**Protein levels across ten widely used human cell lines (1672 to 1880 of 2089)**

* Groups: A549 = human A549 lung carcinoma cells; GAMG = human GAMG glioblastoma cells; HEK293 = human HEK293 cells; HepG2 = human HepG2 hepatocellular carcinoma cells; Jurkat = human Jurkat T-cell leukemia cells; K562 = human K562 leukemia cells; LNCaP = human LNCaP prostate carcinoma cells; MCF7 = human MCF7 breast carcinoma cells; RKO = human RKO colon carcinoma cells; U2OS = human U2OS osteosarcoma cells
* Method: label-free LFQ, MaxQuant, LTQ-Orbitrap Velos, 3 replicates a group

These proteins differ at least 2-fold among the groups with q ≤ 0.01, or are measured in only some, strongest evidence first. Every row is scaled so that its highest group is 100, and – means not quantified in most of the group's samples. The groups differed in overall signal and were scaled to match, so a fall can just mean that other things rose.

symbol	name	A549	GAMG	HEK293	HepG2	Jurkat	K562	LNCaP	MCF7	RKO	U2OS
SMARCAD1	SWI/SNF-related matrix-associated actin-dependent regulator of chromatin subfamily A containing DEAD/H box 1	52	15	71	53	65	100	12	36	39	90
CXorf38	Uncharacterized protein CXorf38	12	53	29	12	100	18	13	68	25	77
TOP3B	DNA topoisomerase 3-beta-1	18	11	35	11	33	100	87	30	13	37
STK4	Serine/threonine-protein kinase 4	27	40	33	32	100	31	9	20	22	21
PAICS	Bifunctional phosphoribosylaminoimidazole carboxylase/phosphoribosylaminoimidazole succinocarboxamide synthetase	35	14	41	47	52	100	61	40	45	56
POLG2	DNA polymerase subunit gamma-2	6	11	8	100	22	35	26	37	20	14
MIX23	Protein MIX23	14	17	42	100	49	60	99	52	64	22
DCAF11	DDB1- and CUL4-associated factor 11	9	21	19	50	60	14	100	31	11	20
GALK2	N-acetylgalactosamine kinase	18	19	12	35	20	66	87	44	100	26
VRK1	Serine/threonine-protein kinase VRK1	28	13	54	8	59	100	12	32	24	15
WIPI2	WD repeat domain phosphoinositide-interacting protein 2	9	32	70	19	76	66	30	68	55	100
PLAA	Phospholipase A-2-activating protein	100	43	7	13	51	13	22	14	35	20
UBR7	Putative E3 ubiquitin-protein ligase UBR7	29	14	46	13	100	25	18	92	51	18
UTP14A	U3 small nucleolar RNA-associated protein 14 homolog A	52	21	49	29	16	67	40	48	100	60
KATNB1	Katanin p80 WD40 repeat-containing subunit B1	8	25	100	25	83	49	12	18	91	39
GINS4	DNA replication complex GINS protein SLD5	37	18	71	12	100	69	10	42	15	89
COMMD2	COMM domain-containing protein 2	76	48	23	31	66	7	28	39	100	71
VPS41	Vacuolar protein sorting-associated protein 41 homolog	70	100	43	9	25	10	30	19	26	51
SEC23A	Protein transport protein Sec23A	75	59	78	100	42	16	79	42	46	49
IFT25	Intraflagellar transport protein 25 homolog	9	30	53	8	30	82	42	9	40	100
ACOT8	Acyl-coenzyme A thioesterase 8	10	100	20	44	81	49	31	36	14	10
HK2	Hexokinase-2	8	30	41	64	19	100	26	42	45	30
PVR	Poliovirus receptor	100	30	8	15	–	–	18	–	–	31
RGL2	Ral guanine nucleotide dissociation stimulator-like 2	8	25	–	23	–	–	47	43	100	42
DTX3L	E3 ubiquitin-protein ligase DTX3L	15	100	24	7	43	7	50	56	28	62
SPICE1	Spindle and centriole-associated protein 1	–	–	5	–	16	11	20	100	–	18
CPNE8	Copine-8	40	17	100	8	6	44	8	–	12	96
ARFIP1	Arfaptin-1	100	50	18	23	9	12	35	22	16	8
SGPL1	Sphingosine-1-phosphate lyase 1	75	100	28	98	70	9	56	55	58	93
MTX3	Metaxin-3	11	14	9	29	6	–	100	20	29	20
SEC24D	Protein transport protein Sec24D	28	88	20	65	34	8	100	86	30	8
PRDX5	Peroxiredoxin-5, mitochondrial	26	99	16	65	55	18	100	56	43	37
KIFAP3	Kinesin-associated protein 3	35	100	48	25	22	7	49	17	35	89
IGF1R	Insulin-like growth factor 1 receptor	100	12	20	53	16	13	9	65	14	20
PRMT9	Protein arginine N-methyltransferase 9	9	10	16	30	100	10	86	16	17	22
CMC2	COX assembly mitochondrial protein 2 homolog	83	68	24	59	65	52	88	100	83	13
MDN1	Midasin	23	15	51	33	31	100	14	31	33	19
PALD1	Paladin	100	5	18	–	24	–	–	9	31	14
TFRC	Transferrin receptor protein 1	85	100	17	43	38	76	26	70	42	55
STAMBPL1	AMSH-like protease	41	16	9	–	100	–	–	19	37	50
GLG1	Golgi apparatus protein 1	43	100	14	61	45	11	29	80	13	19
ARID4A	AT-rich interactive domain-containing protein 4A	18	25	17	63	100	7	50	42	19	30
ZMYM2	Zinc finger MYM-type protein 2	10	13	57	9	100	25	72	46	11	32
EZR	Ezrin	100	66	43	53	58	40	10	34	24	83
GINS1	DNA replication complex GINS protein PSF1	42	11	41	19	79	32	8	71	21	100
PRKAB1	5'-AMP-activated protein kinase subunit beta-1	48	55	20	16	100	89	13	13	34	18
BRF1	Transcription factor IIIB 90 kDa subunit	35	9	38	–	47	55	98	100	35	72
DHTKD1	2-oxoadipate dehydrogenase complex component E1	16	15	42	14	29	24	28	100	15	11
ERCC3	General transcription and DNA repair factor IIH helicase/translocase subunit XPB	12	21	52	33	25	100	20	27	81	30
DUS3L	tRNA-dihydrouridine(47) synthase [NAD(P)(+)]-like	10	11	63	28	39	100	49	25	53	34
KIF3A	Kinesin-like protein KIF3A	43	100	65	7	65	16	59	31	55	59
SDF4	45 kDa calcium-binding protein	34	52	39	100	8	25	59	33	24	28
CANT1	Soluble calcium-activated nucleotidase 1	27	41	9	15	24	59	100	46	29	68
KYAT3	Kynurenine--oxoglutarate transaminase 3	17	77	66	28	100	47	27	25	77	22
NIFK	MKI67 FHA domain-interacting nucleolar phosphoprotein	40	14	30	44	20	70	43	72	100	70
HDLBP	Vigilin	72	60	50	100	15	66	49	88	33	82
KNTC1	Kinetochore-associated protein 1	31	58	70	21	45	100	11	39	26	60
CARM1	Histone-arginine methyltransferase CARM1	40	75	46	61	100	40	12	47	79	14
PDHX	Pyruvate dehydrogenase protein X component, mitochondrial	9	11	18	51	20	12	100	19	14	12
B4DN31	Chitinase domain-containing protein 1	18	89	23	12	34	17	100	26	24	14
MANF	Mesencephalic astrocyte-derived neurotrophic factor	30	57	33	55	36	11	100	11	18	22
WDR41	WD repeat-containing protein 41	11	33	58	17	60	100	32	33	55	73
RIOK2	Serine/threonine-protein kinase RIO2	24	19	48	15	10	100	8	40	16	27
PABPC4	Polyadenylate-binding protein 4	24	20	100	35	39	84	28	19	59	51
EFHD2	EF-hand domain-containing protein D2	44	100	19	21	37	16	12	15	55	54
AKAP1	A-kinase anchor protein 1, mitochondrial	39	11	24	100	9	91	67	28	37	10
TPP1	Tripeptidyl-peptidase 1	23	51	7	100	17	9	89	22	41	12
CDKAL1	Threonylcarbamoyladenosine tRNA methylthiotransferase	32	24	67	35	89	100	8	62	7	26
ZNF622	Cytoplasmic 60S subunit biogenesis factor ZNF622	11	33	27	74	25	100	39	24	41	20
GCLC	Glutamate--cysteine ligase catalytic subunit	63	14	18	100	35	7	13	43	25	23
FADS3	Fatty acid desaturase 3	24	100	–	9	–	–	10	12	9	75
MBD4	Methyl-CpG-binding domain protein 4	22	10	77	22	46	56	18	100	16	18
POLR3D	DNA-directed RNA polymerase III subunit RPC4	50	12	100	44	26	90	41	73	32	28
SMYD3	Histone-lysine N-methyltransferase SMYD3	35	10	11	12	100	44	65	11	22	34
EMP3	Epithelial membrane protein 3	94	100	–	–	31	7	–	–	–	13
SPIRE1	Protein spire homolog 1	9	63	25	8	–	12	100	55	55	9
NSD2	Histone-lysine N-methyltransferase NSD2	100	61	80	9	94	44	24	37	20	87
CUL7	Cullin-7	9	100	13	64	–	45	–	95	20	71
KPNA3	Importin subunit alpha-4	30	11	37	70	38	33	13	27	57	100
IPO4	Importin-4	44	14	44	73	27	29	19	100	88	20
LRRC1	Leucine-rich repeat-containing protein 1	19	27	13	100	17	8	42	60	44	9
AP1G2	AP-1 complex subunit gamma-like 2	32	15	15	55	26	10	100	86	17	49
DCP1A	mRNA-decapping enzyme 1A	13	15	88	42	56	54	35	17	100	64
ANKRD17	Ankyrin repeat domain-containing protein 17	20	7	31	13	16	100	14	32	34	56
NLRX1	NLR family member X1	15	24	42	51	21	10	100	19	28	10
PSMD5	26S proteasome non-ATPase regulatory subunit 5	35	63	10	34	54	100	17	78	86	29
UBAP1	Ubiquitin-associated protein 1	33	12	12	8	10	25	11	8	29	100
DOCK9	Dedicator of cytokinesis protein 9	100	64	82	10	47	70	82	62	40	44
CCDC186	Coiled-coil domain-containing protein 186	–	22	36	14	7	–	100	24	–	58
CHD1	Chromodomain-helicase-DNA-binding protein 1	45	30	66	20	82	100	13	32	33	29
RMDN3	Regulator of microtubule dynamics protein 3	10	100	63	36	18	78	80	29	35	21
IGF2R	Cation-independent mannose-6-phosphate receptor	29	58	35	100	83	49	74	18	16	38
EXT2	Exostosin-2	100	92	7	11	12	13	23	27	37	47
YTHDC2	3'-5' RNA helicase YTHDC2	34	44	100	20	41	29	66	12	31	24
RAD18	E3 ubiquitin-protein ligase RAD18	18	8	36	11	62	89	26	100	27	88
DCTD	Deoxycytidylate deaminase	12	12	10	11	22	58	16	21	100	21
SMAD2	Mothers against decapentaplegic homolog 2	67	100	27	16	41	53	21	19	18	46
DIS3L2	DIS3-like exonuclease 2	35	24	30	65	45	100	8	56	58	73
CLIC4	Chloride intracellular channel protein 4	19	87	37	44	33	17	21	12	30	100
GPATCH1	G patch domain-containing protein 1	73	20	100	11	82	75	25	22	25	37
MTMR1	Phosphatidylinositol-3-phosphate phosphatase MTMR1	31	55	100	13	54	45	31	71	27	26
AACS	Acetoacetyl-CoA synthetase	20	68	36	53	16	16	83	100	21	82
TMED8	Protein TMED8	20	24	31	12	100	21	37	83	40	17
LRWD1	Leucine-rich repeat and WD repeat-containing protein 1	34	20	45	31	53	100	12	64	46	47
NDUFV1	NADH dehydrogenase [ubiquinone] flavoprotein 1, mitochondrial	31	27	25	100	23	25	90	41	25	16
DPCD	Protein DPCD	18	22	22	8	16	37	100	87	47	17
PLCG1	1-phosphatidylinositol 4,5-bisphosphate phosphodiesterase gamma-1	27	62	37	45	100	27	10	93	41	42
LMAN1	Protein ERGIC-53	41	54	35	100	72	60	94	35	18	65
CHAF1A	Chromatin assembly factor 1 subunit A	86	13	100	15	51	31	12	19	10	28
HNRNPUL1	Heterogeneous nuclear ribonucleoprotein U-like protein 1	100	23	33	15	30	8	26	16	11	17
STEAP3	Metalloreductase STEAP3	26	94	56	52	10	55	9	53	16	100
SKA2	Spindle and kinetochore-associated protein 2	20	15	100	9	68	–	–	11	64	–
GTF2I	General transcription factor II-I	89	79	91	53	51	41	71	100	29	16
VARS2	Valine--tRNA ligase, mitochondrial	11	15	39	69	100	27	93	47	73	81
ANO6	Anoctamin-6	22	79	18	100	79	9	20	23	21	38
LNPEP	Leucyl-cystinyl aminopeptidase	48	100	14	53	41	28	74	54	22	20
HACL1	2-hydroxyacyl-CoA lyase 1	41	22	67	14	29	38	100	72	94	21
IQGAP1	Ras GTPase-activating-like protein IQGAP1	90	100	23	23	43	19	18	42	21	57
VPS13C	Intermembrane lipid transfer protein VPS13C	56	69	34	34	100	24	35	13	27	45
ELOVL5	Very long chain fatty acid elongase 5	28	72	13	27	36	16	33	13	–	100
NAT1	Arylamine N-acetyltransferase 1	30	83	28	23	77	11	100	35	55	46
THOC5	THO complex subunit 5	44	35	38	26	100	68	47	22	34	12
RABL6	Rab-like protein 6	21	34	100	10	37	46	21	26	64	36
CAT	Catalase	39	54	9	86	51	38	100	25	8	17
TTC28	Tetratricopeptide repeat protein 28	100	–	62	40	15	13	12	10	–	31
PARP2	Poly [ADP-ribose] polymerase 2	13	9	100	11	31	19	12	23	70	39
SKA3	Spindle and kinetochore-associated protein 3	21	9	20	10	72	100	14	12	39	97
PRMT3	Protein arginine N-methyltransferase 3	55	27	54	8	26	100	30	68	39	31
MEMO1	Protein MEMO1	53	47	75	24	11	81	22	45	78	100
SMC6	Structural maintenance of chromosomes protein 6	89	11	100	62	89	38	25	14	25	25
ETNK1	Ethanolamine kinase 1	32	13	19	22	39	79	11	18	100	18
NUB1	NEDD8 ultimate buster 1	69	86	100	35	52	81	98	68	69	13
EIF3M	Eukaryotic translation initiation factor 3 subunit M	100	52	19	40	36	12	21	21	30	16
UCK2	Uridine-cytidine kinase 2	44	10	28	15	17	100	19	81	75	61
MSI2	RNA-binding protein Musashi homolog 2	27	12	26	49	56	29	100	60	19	24
FAM114A2	Protein FAM114A2	13	29	16	19	52	18	49	29	100	27
NANS	N-acetylneuraminate-9-phosphate synthase	15	40	31	94	13	44	100	56	59	25
GNPDA1	Glucosamine-6-phosphate deaminase 1	37	42	24	59	45	20	21	17	100	10
HSPA1	Heat shock 70 kDa protein 1/2	38	26	100	62	12	27	22	26	37	15
TRMT10A	tRNA methyltransferase 10 homolog A	16	11	85	81	23	72	100	100	28	35
ACOT7	Cytosolic acyl coenzyme A thioester hydrolase	18	37	27	20	100	41	13	44	60	27
MACF1	Microtubule-actin cross-linking factor 1, isoforms 1/2/3/4/5	43	100	38	36	26	57	18	18	40	52
HSPH1	Heat shock protein 105 kDa	100	42	46	64	23	39	16	56	19	41
WDR44	WD repeat-containing protein 44	66	100	90	16	64	68	15	35	42	29
PDE6D	Retinal rod rhodopsin-sensitive cGMP 3',5'-cyclic phosphodiesterase subunit delta	19	37	48	31	100	10	21	46	31	37
USP24	Ubiquitin carboxyl-terminal hydrolase 24	43	86	82	57	100	78	31	15	46	48
PPIB	Peptidyl-prolyl cis-trans isomerase B	56	44	32	67	9	32	100	56	60	56
WDR48	WD repeat-containing protein 48	21	34	100	40	44	93	17	10	42	46
TMEM120A	Transmembrane protein 120A	18	72	9	100	15	12	26	25	37	14
PIP5K1A	Phosphatidylinositol 4-phosphate 5-kinase type-1 alpha	10	46	29	10	66	16	32	41	74	100
ZC3H14	Zinc finger CCCH domain-containing protein 14	65	53	49	10	15	74	37	63	33	100
ERLIN2	Erlin-2	38	45	23	47	20	22	100	33	26	22
PIGO	GPI ethanolamine phosphate transferase 3, catalytic subunit	91	51	9	64	47	10	100	28	32	53
USP16	Ubiquitin carboxyl-terminal hydrolase 16	10	49	100	11	24	84	20	15	47	31
ACP1	Low molecular weight phosphotyrosine protein phosphatase	54	23	49	100	82	63	12	52	49	50
PITRM1	Presequence protease, mitochondrial	79	42	32	34	55	43	100	85	46	16
MYBBP1A	Myb-binding protein 1A	100	31	53	76	31	32	82	36	74	19
BIRC5	Baculoviral IAP repeat-containing protein 5	15	16	29	–	25	100	–	10	14	14
BAZ1A	Bromodomain adjacent to zinc finger domain protein 1A	65	18	61	34	61	91	22	100	38	19
KRR1	KRR1 small subunit processome component homolog	26	12	38	33	14	31	14	27	100	14
DDX59	Probable ATP-dependent RNA helicase DDX59	26	15	61	14	100	23	61	61	77	18
PRPF39	Pre-mRNA-processing factor 39	13	54	100	25	88	81	72	73	96	68
ROCK2	Rho-associated protein kinase 2	50	25	32	100	21	36	9	14	18	44
MAP2K3	Dual specificity mitogen-activated protein kinase kinase 3	51	9	15	46	18	10	54	49	100	45
POLB	DNA polymerase beta	12	40	96	33	100	36	42	11	36	42
TBC1D9B	TBC1 domain family member 9B	77	100	31	11	53	18	54	100	27	34
GSR	Glutathione reductase, mitochondrial	57	15	36	100	33	56	71	19	47	15
TRAP1	Heat shock protein 75 kDa, mitochondrial	61	18	63	41	32	74	100	72	78	31
PDIA6	Protein disulfide-isomerase A6	33	32	16	100	27	26	45	42	43	44
IRAK1	Interleukin-1 receptor-associated kinase 1	32	15	100	10	13	80	37	52	61	50
SACM1L	Phosphatidylinositol-3-phosphatase SAC1	39	76	37	54	100	77	70	16	50	29
ACLY	ATP-citrate synthase	100	33	39	66	54	31	29	28	22	26
NR2F6	Nuclear receptor subfamily 2 group F member 6	15	12	11	13	–	56	61	100	48	16
MRPL46	Large ribosomal subunit protein mL46	63	24	34	100	34	14	74	46	21	42
GRIPAP1	GRIP1-associated protein 1	98	100	63	41	50	13	84	59	100	90
CTPS1	CTP synthase 1	96	35	100	31	83	55	19	50	54	79
MTREX	Exosome RNA helicase MTR4	27	17	41	29	44	100	21	30	27	45
GNL3	Guanine nucleotide-binding protein-like 3	56	10	32	46	12	41	100	30	53	18
MAP4K5	Mitogen-activated protein kinase kinase kinase kinase 5	26	36	30	9	42	11	17	28	100	24
POLR3A	DNA-directed RNA polymerase III subunit RPC1	30	10	83	79	39	100	81	30	57	26
CHD1L	Chromodomain-helicase-DNA-binding protein 1-like	39	13	42	15	100	34	18	30	39	39
GLUD1	Glutamate dehydrogenase 1, mitochondrial	22	23	16	100	28	17	46	19	26	12
HDHD2	Haloacid dehalogenase-like hydrolase domain-containing protein 2	11	36	53	39	100	56	92	11	28	34
MRPL37	Large ribosomal subunit protein mL37	26	21	36	58	13	38	100	62	29	39
STIM1	Stromal interaction molecule 1	84	100	80	54	57	97	34	18	63	22
NUDT2	Bis(5'-nucleosyl)-tetraphosphatase [asymmetrical]	38	30	19	12	81	24	100	22	26	14
WTAP	Pre-mRNA-splicing regulator WTAP	19	19	47	29	57	100	31	13	26	30
UTP6	U3 small nucleolar RNA-associated protein 6 homolog	30	11	59	88	22	100	18	27	56	47
TARBP2	RISC-loading complex subunit TARBP2	26	10	100	66	56	82	26	58	42	61
ARRB1	Beta-arrestin-1	11	22	23	100	74	56	25	25	30	19
RRP9	U3 small nucleolar RNA-interacting protein 2	36	30	25	70	40	37	100	30	95	15
NCOR1	Nuclear receptor corepressor 1	100	27	51	17	68	61	85	26	13	18
UBE3A	Ubiquitin-protein ligase E3A	15	28	34	30	100	56	52	24	50	36
RPF2	Ribosome production factor 2 homolog	42	16	57	66	12	23	100	34	83	28
POLD1	DNA polymerase delta catalytic subunit	100	26	46	12	43	87	22	44	19	61
CMIP	C-Maf-inducing protein	84	23	12	10	12	100	29	63	17	47
AARSD1	Alanyl-tRNA editing protein Aarsd1	28	18	20	11	84	62	100	18	61	32
STAT3	Signal transducer and activator of transcription 3	59	100	23	67	37	17	23	29	15	26
NCKIPSD	NCK-interacting protein with SH3 domain	23	100	94	13	50	19	31	37	80	39
SDF2L1	Stromal cell-derived factor 2-like protein 1	17	14	27	29	33	100	11	23	20	46
PGM2	Phosphopentomutase	21	82	59	100	77	72	81	28	62	41
ZNF644	Zinc finger protein 644	62	10	100	16	11	77	45	30	15	34
LONP1	Lon protease homolog, mitochondrial	40	37	31	28	26	30	100	15	56	10
STK17B	Serine/threonine-protein kinase 17B	–	–	–	–	100	–	10	–	–	27
KDM2A	Lysine-specific demethylase 2A	89	62	100	14	71	91	37	66	15	44
FAM91A1	Protein FAM91A1	23	30	18	19	23	15	30	59	100	47
EHD4	EH domain-containing protein 4	12	100	19	18	17	18	18	30	20	66
OXSR1	Serine/threonine-protein kinase OSR1	16	21	11	28	100	33	33	14	16	39
NMD3	60S ribosomal export protein NMD3	23	88	43	59	14	37	22	100	42	27